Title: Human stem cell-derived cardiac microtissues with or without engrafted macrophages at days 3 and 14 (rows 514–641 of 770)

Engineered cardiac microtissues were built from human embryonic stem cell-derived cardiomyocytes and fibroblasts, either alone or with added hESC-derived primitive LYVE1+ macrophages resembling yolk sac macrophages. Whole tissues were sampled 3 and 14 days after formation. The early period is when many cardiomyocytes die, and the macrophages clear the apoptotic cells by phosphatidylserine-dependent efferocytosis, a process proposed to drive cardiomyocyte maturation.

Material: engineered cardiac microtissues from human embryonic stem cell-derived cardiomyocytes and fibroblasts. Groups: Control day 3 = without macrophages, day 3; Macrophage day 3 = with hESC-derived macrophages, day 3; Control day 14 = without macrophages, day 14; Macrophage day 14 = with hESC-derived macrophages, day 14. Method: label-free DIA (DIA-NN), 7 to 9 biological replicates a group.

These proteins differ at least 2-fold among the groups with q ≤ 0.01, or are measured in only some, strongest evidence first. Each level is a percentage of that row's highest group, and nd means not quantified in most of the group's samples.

{"gene": "DBT", "description": "Lipoamide acyltransferase component of branched-chain alpha-keto acid dehydrogenase complex, mitochondrial", "Control day 3": 76, "Macrophage day 3": 48, "Control day 14": 100, "Macrophage day 14": 66}
{"gene": "PIN1", "description": "Peptidyl-prolyl cis-trans isomerase NIMA-interacting 1", "Control day 3": 44, "Macrophage day 3": 84, "Control day 14": 78, "Macrophage day 14": 100}
{"gene": "SEC61A1", "description": "Protein transport protein Sec61 subunit alpha isoform 1", "Control day 3": 100, "Macrophage day 3": 61, "Control day 14": 51, "Macrophage day 14": 34}
{"gene": "NPL", "description": "N-acetylneuraminate lyase", "Control day 3": "nd", "Macrophage day 3": 100, "Control day 14": "nd", "Macrophage day 14": 36}
{"gene": "NDUFA6", "description": "NADH dehydrogenase [ubiquinone] 1 alpha subcomplex subunit 6", "Control day 3": 63, "Macrophage day 3": 47, "Control day 14": 100, "Macrophage day 14": 54}
{"gene": "CAB39", "description": "Calcium-binding protein 39", "Control day 3": 50, "Macrophage day 3": 100, "Control day 14": 49, "Macrophage day 14": 80}
{"gene": "OAT", "description": "Ornithine aminotransferase, mitochondrial", "Control day 3": 100, "Macrophage day 3": 82, "Control day 14": 69, "Macrophage day 14": 48}
{"gene": "PRKAB2", "description": "5'-AMP-activated protein kinase subunit beta-2", "Control day 3": 49, "Macrophage day 3": 68, "Control day 14": 100, "Macrophage day 14": 98}
{"gene": "RENBP", "description": "N-acylglucosamine 2-epimerase", "Control day 3": "nd", "Macrophage day 3": 100, "Control day 14": "nd", "Macrophage day 14": 48}
{"gene": "TOM1L2", "description": "TOM1-like protein 2", "Control day 3": "nd", "Macrophage day 3": 43, "Control day 14": 84, "Macrophage day 14": 100}
{"gene": "CNBP", "description": "CCHC-type zinc finger nucleic acid binding protein", "Control day 3": 44, "Macrophage day 3": 52, "Control day 14": 93, "Macrophage day 14": 100}
{"gene": "SIGLEC1", "description": "Sialoadhesin", "Control day 3": "nd", "Macrophage day 3": 100, "Control day 14": "nd", "Macrophage day 14": 33}
{"gene": "DDT", "description": "D-dopachrome decarboxylase", "Control day 3": 45, "Macrophage day 3": 78, "Control day 14": 86, "Macrophage day 14": 100}
{"gene": "RAP1B", "description": "Ras-related protein Rap-1b", "Control day 3": 63, "Macrophage day 3": 100, "Control day 14": 47, "Macrophage day 14": 74}
{"gene": "SLC1A5", "description": "Neutral amino acid transporter B(0)", "Control day 3": 100, "Macrophage day 3": 51, "Control day 14": 41, "Macrophage day 14": "nd"}
{"gene": "ARIH2", "description": "E3 ubiquitin-protein ligase ARIH2", "Control day 3": 39, "Macrophage day 3": 56, "Control day 14": 64, "Macrophage day 14": 100}
{"gene": "RSL1D1", "description": "Ribosomal L1 domain-containing protein 1", "Control day 3": 100, "Macrophage day 3": 63, "Control day 14": 67, "Macrophage day 14": 43}
{"gene": "MAOB", "description": "Amine oxidase [flavin-containing] B", "Control day 3": 78, "Macrophage day 3": 44, "Control day 14": 100, "Macrophage day 14": 100}
{"gene": "AP1S2", "description": "AP-1 complex subunit sigma-2", "Control day 3": 43, "Macrophage day 3": 100, "Control day 14": 41, "Macrophage day 14": 59}
{"gene": "SMPD4", "description": "Sphingomyelin phosphodiesterase 4", "Control day 3": 100, "Macrophage day 3": 35, "Control day 14": 59, "Macrophage day 14": 25}
{"gene": "MYBBP1A", "description": "Myb-binding protein 1A", "Control day 3": 100, "Macrophage day 3": 73, "Control day 14": 56, "Macrophage day 14": 32}
{"gene": "TRIM47", "description": "E3 ubiquitin-protein ligase TRIM47", "Control day 3": 38, "Macrophage day 3": 100, "Control day 14": 47, "Macrophage day 14": 57}
{"gene": "MACROD1", "description": "ADP-ribose glycohydrolase MACROD1", "Control day 3": 100, "Macrophage day 3": 49, "Control day 14": 95, "Macrophage day 14": 54}
{"gene": "ELAC2", "description": "Zinc phosphodiesterase ELAC protein 2", "Control day 3": 100, "Macrophage day 3": 66, "Control day 14": 89, "Macrophage day 14": 35}
{"gene": "MRPL28", "description": "Large ribosomal subunit protein bL28m", "Control day 3": 100, "Macrophage day 3": 63, "Control day 14": 94, "Macrophage day 14": 41}
{"gene": "ATP5PO", "description": "ATP synthase peripheral stalk subunit OSCP, mitochondrial", "Control day 3": 73, "Macrophage day 3": 49, "Control day 14": 100, "Macrophage day 14": 63}
{"gene": "AFM", "description": "Afamin", "Control day 3": 55, "Macrophage day 3": 36, "Control day 14": 62, "Macrophage day 14": 100}
{"gene": "TMCO1", "description": "Calcium load-activated calcium channel", "Control day 3": 100, "Macrophage day 3": 68, "Control day 14": 51, "Macrophage day 14": 41}
{"gene": "HSD17B11", "description": "Estradiol 17-beta-dehydrogenase 11", "Control day 3": 37, "Macrophage day 3": 100, "Control day 14": 43, "Macrophage day 14": 70}
{"gene": "SH3BGRL", "description": "Adapter SH3BGRL", "Control day 3": 47, "Macrophage day 3": 86, "Control day 14": 56, "Macrophage day 14": 100}
{"gene": "THY1", "description": "Thy-1 membrane glycoprotein", "Control day 3": 83, "Macrophage day 3": 47, "Control day 14": 54, "Macrophage day 14": 100}
{"gene": "ARHGEF2", "description": "Rho guanine nucleotide exchange factor 2", "Control day 3": 38, "Macrophage day 3": 27, "Control day 14": 39, "Macrophage day 14": 100}
{"gene": "RAD23A", "description": "UV excision repair protein RAD23 homolog A", "Control day 3": 49, "Macrophage day 3": 70, "Control day 14": 72, "Macrophage day 14": 100}
{"gene": "GSTP1", "description": "Glutathione S-transferase P", "Control day 3": 48, "Macrophage day 3": 70, "Control day 14": 60, "Macrophage day 14": 100}
{"gene": "PIR", "description": "Pirin", "Control day 3": 47, "Macrophage day 3": 82, "Control day 14": 77, "Macrophage day 14": 100}
{"gene": "ADAMTSL4", "description": "ADAMTS-like protein 4", "Control day 3": 46, "Macrophage day 3": 74, "Control day 14": 85, "Macrophage day 14": 100}
{"gene": "HDHD2", "description": "Haloacid dehalogenase-like hydrolase domain-containing protein 2", "Control day 3": 46, "Macrophage day 3": 50, "Control day 14": 82, "Macrophage day 14": 100}
{"gene": "TIMP3", "description": "Metalloproteinase inhibitor 3", "Control day 3": 75, "Macrophage day 3": 47, "Control day 14": 100, "Macrophage day 14": 57}
{"gene": "FBL", "description": "rRNA 2'-O-methyltransferase fibrillarin", "Control day 3": 100, "Macrophage day 3": 68, "Control day 14": 66, "Macrophage day 14": 45}
{"gene": "BTD", "description": "Biotinidase", "Control day 3": 64, "Macrophage day 3": 49, "Control day 14": 73, "Macrophage day 14": 100}
{"gene": "THAP4", "description": "Peroxynitrite isomerase THAP4", "Control day 3": "nd", "Macrophage day 3": 42, "Control day 14": 82, "Macrophage day 14": 100}
{"gene": "PPP1R18", "description": "Phostensin", "Control day 3": 39, "Macrophage day 3": 100, "Control day 14": "nd", "Macrophage day 14": 63}
{"gene": "GALNS", "description": "N-acetylgalactosamine-6-sulfatase", "Control day 3": 39, "Macrophage day 3": 81, "Control day 14": 68, "Macrophage day 14": 100}
{"gene": "PEA15", "description": "Astrocytic phosphoprotein PEA-15", "Control day 3": 68, "Macrophage day 3": 100, "Control day 14": 47, "Macrophage day 14": 81}
{"gene": "MRPL27", "description": "Large ribosomal subunit protein bL27m", "Control day 3": 100, "Macrophage day 3": 58, "Control day 14": 91, "Macrophage day 14": 42}
{"gene": "AASS", "description": "Alpha-aminoadipic semialdehyde synthase, mitochondrial", "Control day 3": 100, "Macrophage day 3": 50, "Control day 14": 79, "Macrophage day 14": 33}
{"gene": "CD2BP2", "description": "CD2 antigen cytoplasmic tail-binding protein 2", "Control day 3": 100, "Macrophage day 3": 77, "Control day 14": 48, "Macrophage day 14": 38}
{"gene": "HECTD3", "description": "E3 ubiquitin-protein ligase HECTD3", "Control day 3": 39, "Macrophage day 3": 100, "Control day 14": 50, "Macrophage day 14": 78}
{"gene": "CD59", "description": "CD59 glycoprotein", "Control day 3": 100, "Macrophage day 3": 58, "Control day 14": 49, "Macrophage day 14": 30}
{"gene": "OSBPL11", "description": "Oxysterol-binding protein-related protein 11", "Control day 3": 73, "Macrophage day 3": 100, "Control day 14": 52, "Macrophage day 14": 47}
{"gene": "GNPDA2", "description": "Glucosamine-6-phosphate deaminase 2", "Control day 3": "nd", "Macrophage day 3": 48, "Control day 14": 97, "Macrophage day 14": 100}
{"gene": "ALDOA", "description": "Fructose-bisphosphate aldolase A", "Control day 3": 49, "Macrophage day 3": 68, "Control day 14": 71, "Macrophage day 14": 100}
{"gene": "PYCR2", "description": "Pyrroline-5-carboxylate reductase 2", "Control day 3": 100, "Macrophage day 3": 44, "Control day 14": 70, "Macrophage day 14": "nd"}
{"gene": "CCDC80", "description": "Coiled-coil domain-containing protein 80", "Control day 3": 100, "Macrophage day 3": 49, "Control day 14": 73, "Macrophage day 14": 58}
{"gene": "COMT", "description": "Catechol O-methyltransferase", "Control day 3": 100, "Macrophage day 3": 63, "Control day 14": 56, "Macrophage day 14": 44}
{"gene": "UBR5", "description": "E3 ubiquitin-protein ligase UBR5", "Control day 3": 100, "Macrophage day 3": 51, "Control day 14": 82, "Macrophage day 14": 35}
{"gene": "MEAK7", "description": "MTOR-associated protein MEAK7", "Control day 3": 63, "Macrophage day 3": 100, "Control day 14": 34, "Macrophage day 14": 51}
{"gene": "RRP12", "description": "RRP12-like protein", "Control day 3": 100, "Macrophage day 3": 74, "Control day 14": 59, "Macrophage day 14": 42}
{"gene": "C1RL", "description": "Complement C1r subcomponent-like protein", "Control day 3": 51, "Macrophage day 3": 35, "Control day 14": 78, "Macrophage day 14": 100}
{"gene": "DIS3", "description": "Exosome complex exonuclease RRP44", "Control day 3": 100, "Macrophage day 3": 81, "Control day 14": 63, "Macrophage day 14": 48}
{"gene": "COQ8A", "description": "Atypical kinase COQ8A, mitochondrial", "Control day 3": 54, "Macrophage day 3": 38, "Control day 14": 100, "Macrophage day 14": 71}
{"gene": "ARHGDIB", "description": "Rho GDP-dissociation inhibitor 2", "Control day 3": "nd", "Macrophage day 3": 100, "Control day 14": "nd", "Macrophage day 14": 47}
{"gene": "SAE1", "description": "SUMO-activating enzyme subunit 1", "Control day 3": 87, "Macrophage day 3": 100, "Control day 14": 84, "Macrophage day 14": 48}
{"gene": "ALCAM", "description": "CD166 antigen", "Control day 3": 100, "Macrophage day 3": 76, "Control day 14": 67, "Macrophage day 14": 50}
{"gene": "OAS3", "description": "2'-5'-oligoadenylate synthase 3", "Control day 3": "nd", "Macrophage day 3": 100, "Control day 14": "nd", "Macrophage day 14": 35}
{"gene": "WDSUB1", "description": "WD repeat, SAM and U-box domain-containing protein 1", "Control day 3": 43, "Macrophage day 3": 58, "Control day 14": 88, "Macrophage day 14": 100}
{"gene": "PIN4", "description": "Peptidyl-prolyl cis-trans isomerase NIMA-interacting 4", "Control day 3": 36, "Macrophage day 3": 100, "Control day 14": 60, "Macrophage day 14": 86}
{"gene": "MDN1", "description": "Midasin", "Control day 3": 100, "Macrophage day 3": 51, "Control day 14": 53, "Macrophage day 14": 38}
{"gene": "GSS", "description": "Glutathione synthetase", "Control day 3": 47, "Macrophage day 3": 77, "Control day 14": 74, "Macrophage day 14": 100}
{"gene": "AHNAK2", "description": "Protein AHNAK2", "Control day 3": 38, "Macrophage day 3": 90, "Control day 14": 38, "Macrophage day 14": 100}
{"gene": "PSAP", "description": "Prosaposin", "Control day 3": 35, "Macrophage day 3": 89, "Control day 14": 35, "Macrophage day 14": 100}
{"gene": "PRAF2", "description": "PRA1 family protein 2", "Control day 3": 100, "Macrophage day 3": 48, "Control day 14": 62, "Macrophage day 14": 40}
{"gene": "YTHDC1", "description": "YTH domain-containing protein 1", "Control day 3": 100, "Macrophage day 3": 47, "Control day 14": 61, "Macrophage day 14": 40}
{"gene": "DAB2", "description": "Disabled homolog 2", "Control day 3": 37, "Macrophage day 3": 100, "Control day 14": 37, "Macrophage day 14": 46}
{"gene": "OAS2", "description": "2'-5'-oligoadenylate synthase 2", "Control day 3": "nd", "Macrophage day 3": 100, "Control day 14": "nd", "Macrophage day 14": 42}
{"gene": "FBN2", "description": "Fibrillin-2", "Control day 3": 62, "Macrophage day 3": 41, "Control day 14": 100, "Macrophage day 14": 34}
{"gene": "CD47", "description": "Leukocyte surface antigen CD47", "Control day 3": 77, "Macrophage day 3": 100, "Control day 14": 43, "Macrophage day 14": 71}
{"gene": "HLA-DRA", "description": "HLA class II histocompatibility antigen, DR alpha chain", "Control day 3": "nd", "Macrophage day 3": 32, "Control day 14": "nd", "Macrophage day 14": 100}
{"gene": "GATM", "description": "Glycine amidinotransferase, mitochondrial", "Control day 3": 58, "Macrophage day 3": 87, "Control day 14": 47, "Macrophage day 14": 100}
{"gene": "MBNL1", "description": "Muscleblind-like protein 1", "Control day 3": 46, "Macrophage day 3": 71, "Control day 14": 53, "Macrophage day 14": 100}
{"gene": "PARVB", "description": "Beta-parvin", "Control day 3": 34, "Macrophage day 3": 100, "Control day 14": 68, "Macrophage day 14": 85}
{"gene": "GBP2", "description": "Guanylate-binding protein 2", "Control day 3": 63, "Macrophage day 3": 100, "Control day 14": "nd", "Macrophage day 14": 32}
{"gene": "CAMK2A", "description": "Calcium/calmodulin-dependent protein kinase type II subunit alpha", "Control day 3": 89, "Macrophage day 3": 48, "Control day 14": 100, "Macrophage day 14": 93}
{"gene": "HYDIN", "description": "Hydrocephalus-inducing protein homolog", "Control day 3": 100, "Macrophage day 3": 76, "Control day 14": 63, "Macrophage day 14": 40}
{"gene": "CCDC51", "description": "Mitochondrial potassium channel", "Control day 3": 100, "Macrophage day 3": 50, "Control day 14": 79, "Macrophage day 14": 36}
{"gene": "FHIT", "description": "Bis(5'-adenosyl)-triphosphatase", "Control day 3": 49, "Macrophage day 3": 65, "Control day 14": 86, "Macrophage day 14": 100}
{"gene": "EXOG", "description": "Nuclease EXOG, mitochondrial", "Control day 3": 88, "Macrophage day 3": 46, "Control day 14": 100, "Macrophage day 14": 75}
{"gene": "PLEK", "description": "Pleckstrin", "Control day 3": "nd", "Macrophage day 3": 100, "Control day 14": 56, "Macrophage day 14": 42}
{"gene": "MSMO1", "description": "Methylsterol monooxygenase 1", "Control day 3": 100, "Macrophage day 3": 53, "Control day 14": 55, "Macrophage day 14": 31}
{"gene": "FARS2", "description": "Phenylalanine--tRNA ligase, mitochondrial", "Control day 3": 100, "Macrophage day 3": 64, "Control day 14": 63, "Macrophage day 14": 44}
{"gene": "COL3A1", "description": "Collagen alpha-1(III) chain", "Control day 3": 63, "Macrophage day 3": 100, "Control day 14": 46, "Macrophage day 14": 89}
{"gene": "TOMM40", "description": "Mitochondrial import receptor subunit TOM40 homolog", "Control day 3": 100, "Macrophage day 3": 65, "Control day 14": 85, "Macrophage day 14": 47}
{"gene": "NME2", "description": "Nucleoside diphosphate kinase B", "Control day 3": 45, "Macrophage day 3": 74, "Control day 14": 80, "Macrophage day 14": 100}
{"gene": "RPL27", "description": "Large ribosomal subunit protein eL27", "Control day 3": 100, "Macrophage day 3": 76, "Control day 14": 52, "Macrophage day 14": 48}
{"gene": "SOD2", "description": "Superoxide dismutase [Mn], mitochondrial", "Control day 3": 45, "Macrophage day 3": 76, "Control day 14": 58, "Macrophage day 14": 100}
{"gene": "LAMC1", "description": "Laminin subunit gamma-1", "Control day 3": 100, "Macrophage day 3": 77, "Control day 14": 46, "Macrophage day 14": 39}
{"gene": "ITGA6", "description": "Integrin alpha-6", "Control day 3": 100, "Macrophage day 3": 96, "Control day 14": 39, "Macrophage day 14": "nd"}
{"gene": "PELP1", "description": "Proline-, glutamic acid- and leucine-rich protein 1", "Control day 3": 100, "Macrophage day 3": 63, "Control day 14": 72, "Macrophage day 14": 47}
{"gene": "SSR4", "description": "Translocon-associated protein subunit delta", "Control day 3": 100, "Macrophage day 3": 66, "Control day 14": 61, "Macrophage day 14": 49}
{"gene": "PARVG", "description": "Gamma-parvin", "Control day 3": "nd", "Macrophage day 3": 100, "Control day 14": "nd", "Macrophage day 14": 38}
{"gene": "SLC20A2", "description": "Sodium-dependent phosphate transporter 2", "Control day 3": 49, "Macrophage day 3": 62, "Control day 14": 62, "Macrophage day 14": 100}
{"gene": "TMX1", "description": "Thioredoxin-related transmembrane protein 1", "Control day 3": 100, "Macrophage day 3": 88, "Control day 14": 45, "Macrophage day 14": 46}
{"gene": "ANGPT1", "description": "Angiopoietin-1", "Control day 3": 47, "Macrophage day 3": 40, "Control day 14": 100, "Macrophage day 14": 65}
{"gene": "HTATIP2", "description": "Protein HTATIP2", "Control day 3": 50, "Macrophage day 3": 100, "Control day 14": 40, "Macrophage day 14": 54}
{"gene": "ENOPH1", "description": "Enolase-phosphatase E1", "Control day 3": 45, "Macrophage day 3": 82, "Control day 14": 62, "Macrophage day 14": 100}
{"gene": "TMOD3", "description": "Tropomodulin-3", "Control day 3": 41, "Macrophage day 3": 100, "Control day 14": "nd", "Macrophage day 14": 52}
{"gene": "CHMP6", "description": "Charged multivesicular body protein 6", "Control day 3": 45, "Macrophage day 3": 94, "Control day 14": 56, "Macrophage day 14": 100}
{"gene": "C1QBP", "description": "Complement component 1 Q subcomponent-binding protein, mitochondrial", "Control day 3": 100, "Macrophage day 3": 62, "Control day 14": 66, "Macrophage day 14": 49}
{"gene": "NNT", "description": "NAD(P) transhydrogenase, mitochondrial", "Control day 3": 77, "Macrophage day 3": 46, "Control day 14": 100, "Macrophage day 14": 87}
{"gene": "CASP1", "description": "Caspase-1", "Control day 3": "nd", "Macrophage day 3": 100, "Control day 14": "nd", "Macrophage day 14": 42}
{"gene": "RPL28", "description": "Large ribosomal subunit protein eL28", "Control day 3": 100, "Macrophage day 3": 73, "Control day 14": 50, "Macrophage day 14": 48}
{"gene": "DNPEP", "description": "Aspartyl aminopeptidase", "Control day 3": 48, "Macrophage day 3": 59, "Control day 14": 82, "Macrophage day 14": 100}
{"gene": "SLC2A4", "description": "Solute carrier family 2, facilitated glucose transporter member 4", "Control day 3": 57, "Macrophage day 3": 37, "Control day 14": 68, "Macrophage day 14": 100}
{"gene": "AKAP12", "description": "A-kinase anchor protein 12", "Control day 3": 80, "Macrophage day 3": 100, "Control day 14": 62, "Macrophage day 14": 42}
{"gene": "MCTS1", "description": "Malignant T-cell-amplified sequence 1", "Control day 3": 47, "Macrophage day 3": 85, "Control day 14": 93, "Macrophage day 14": 100}
{"gene": "CYBC1", "description": "Cytochrome b-245 chaperone 1", "Control day 3": 83, "Macrophage day 3": 100, "Control day 14": 76, "Macrophage day 14": 37}
{"gene": "LMAN1", "description": "Protein ERGIC-53", "Control day 3": 100, "Macrophage day 3": 66, "Control day 14": 56, "Macrophage day 14": 41}
{"gene": "AMDHD2", "description": "N-acetylglucosamine-6-phosphate deacetylase", "Control day 3": "nd", "Macrophage day 3": 100, "Control day 14": "nd", "Macrophage day 14": 48}
{"gene": "THNSL1", "description": "Threonine synthase-like 1", "Control day 3": 90, "Macrophage day 3": 37, "Control day 14": 100, "Macrophage day 14": 56}
{"gene": "RPS4X", "description": "Small ribosomal subunit protein eS4, X isoform", "Control day 3": 100, "Macrophage day 3": 77, "Control day 14": 66, "Macrophage day 14": 50}
{"gene": "AAAS", "description": "Aladin", "Control day 3": 100, "Macrophage day 3": 37, "Control day 14": 52, "Macrophage day 14": "nd"}
{"gene": "RFTN1", "description": "Raftlin", "Control day 3": 100, "Macrophage day 3": 83, "Control day 14": 51, "Macrophage day 14": 50}
{"gene": "PSMB8", "description": "Proteasome subunit beta type-8", "Control day 3": "nd", "Macrophage day 3": 44, "Control day 14": "nd", "Macrophage day 14": 100}
{"gene": "SIDT2", "description": "SID1 transmembrane family member 2", "Control day 3": 100, "Macrophage day 3": 60, "Control day 14": 43, "Macrophage day 14": 38}
{"gene": "SLC35F6", "description": "Solute carrier family 35 member F6", "Control day 3": 45, "Macrophage day 3": 87, "Control day 14": 41, "Macrophage day 14": 100}
{"gene": "DDX24", "description": "ATP-dependent RNA helicase DDX24", "Control day 3": 100, "Macrophage day 3": 62, "Control day 14": 61, "Macrophage day 14": 46}
{"gene": "GLG1", "description": "Golgi apparatus protein 1", "Control day 3": 100, "Macrophage day 3": 64, "Control day 14": 68, "Macrophage day 14": 47}
{"gene": "EVL", "description": "Ena/VASP-like protein", "Control day 3": "nd", "Macrophage day 3": 100, "Control day 14": "nd", "Macrophage day 14": 47}